## Metabolites in gastrocnemius muscle of young and aged mice bearing orthotopic pancreatic tumours

Male mice aged 8 or 78 weeks were implanted in the pancreas with KPC cells, a mouse pancreatic cancer line that causes cachexia (loss of muscle and fat), or were injected with saline. Gastrocnemius muscle was collected at the survival endpoint, set by body condition, tumour size or weight loss. Small molecules were measured by an untargeted liquid chromatography–mass spectrometry platform, here the early-eluting positive-ion reversed-phase method. The study focuses on histamine, which is made from histidine by histidine decarboxylase.

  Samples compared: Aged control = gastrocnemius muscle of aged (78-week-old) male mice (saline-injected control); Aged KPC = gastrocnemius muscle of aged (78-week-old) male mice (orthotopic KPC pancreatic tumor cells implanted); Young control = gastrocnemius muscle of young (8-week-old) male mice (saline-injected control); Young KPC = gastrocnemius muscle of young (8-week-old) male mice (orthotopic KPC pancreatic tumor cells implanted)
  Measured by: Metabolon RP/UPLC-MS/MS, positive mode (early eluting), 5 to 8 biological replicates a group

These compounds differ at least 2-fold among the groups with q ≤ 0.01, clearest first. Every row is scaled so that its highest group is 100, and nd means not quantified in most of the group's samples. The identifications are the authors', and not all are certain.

| Metabolite | Aged control | Aged KPC | Young control | Young KPC |
| --- | --- | --- | --- | --- |
| p-Cresol sulfate | 46 | 100 | 7 | 13 |
| N-Glycolylneuraminic acid | 16 | 50 | 30 | 100 |
| Hydroxyproline | 42 | 14 | 100 | 21 |
| CDP-choline | 9 | 100 | 11 | 40 |
| NADH | 100 | 7 | 74 | 13 |
| Putrescine | 9 | 47 | 16 | 100 |
| 2-Oxoglutaric acid | 100 | 16 | 63 | 9 |
| Spermidine | 28 | 63 | 67 | 100 |
| Choline | 22 | 100 | 28 | 60 |
| 2-Hydroxy-3-methylvaleric acid | 22 | 84 | 25 | 100 |
| Kynurenine | 30 | 100 | 29 | 87 |
| 2-Hydroxyisovaleric acid | 29 | 78 | 37 | 100 |
| N6,N6,N6-Trimethyllysine | 31 | 91 | 31 | 100 |
| PC P-16:0/20:4 (tentative) | 58 | 100 | 29 | 87 |
| PC P-16:0/18:1 (tentative) | 56 | 100 | 32 | 58 |
| 1-Methyl-4-imidazoleacetic acid | 34 | 100 | 19 | 66 |
| PC P-16:0/18:2 (tentative) | 43 | 100 | 32 | 85 |
| myo-Inositol | 36 | 73 | 52 | 100 |
| N-Acetylphenylalanine | 28 | 100 | 23 | 79 |
| 1-Methyladenosine | 36 | 81 | 41 | 100 |
| PC 18:1/22:6 (tentative) | 65 | 100 | 39 | 62 |
| 2-Hydroxybutyric acid or 2-Hydroxyisobutyric acid | 26 | 100 | 28 | 84 |
| DG 18:0_22:6 (tentative) | 30 | 100 | 25 | 57 |
| CAR 22:4 (tentative) | 32 | 65 | 25 | 100 |
| 2-Methylcitric acid | 32 | 61 | 31 | 100 |
| Hydroxytrimethyllysine (tentative) | 40 | 65 | 51 | 100 |
| Cytidine | 47 | 100 | 33 | 49 |
| CAR 5:0 | 30 | 68 | 35 | 100 |
| N1-Methyl-4-pyridone-3-carboxamide | 44 | 96 | 38 | 100 |
| N1-Methyl-2-pyridone-5-carboxamide | 36 | 100 | 32 | 84 |
| Indolelactic acid | 37 | 100 | 42 | 98 |
| Histamine | 76 | 100 | 49 | 50 |
| Sphingadienine | 51 | 100 | 37 | 79 |
| PG 16:0_18:2 | 89 | 49 | 100 | 51 |
| PC 16:0/18:3 (tentative) | 68 | 45 | 100 | 66 |
| LPE P-18:1 (tentative) | 100 | 72 | 38 | 51 |
| N-Acetylserine | 52 | 100 | 42 | 79 |
| N-Acetylcarnosine | 100 | 99 | 46 | 48 |
| Sphingosine | 49 | 100 | 40 | 92 |
| Guanosine | 53 | 100 | 39 | 56 |
| N-Methylproline | 93 | 42 | 100 | 46 |
| PI 16:0/20:4 (tentative) | 65 | 47 | 100 | 51 |
| Glycerophosphoethanolamine | 100 | 74 | 46 | 54 |
| Methyl glucopyranoside | 100 | 54 | 87 | 50 |

Kynurenine, a tryptophan metabolite raised by inflammation, and putrescine are higher in muscle from tumour-bearing mice of both ages. 1-Methyl-4-imidazoleacetic acid, the main breakdown product of histamine, peaks in aged tumour-bearing muscle. Hydroxyproline, from collagen, is highest in young controls, and the gut-microbial product p-cresol sulfate is higher in aged mice; tumour-bearing mice were sampled at an endpoint that could include weight loss, so reduced food intake may influence diet- and microbe-derived metabolites.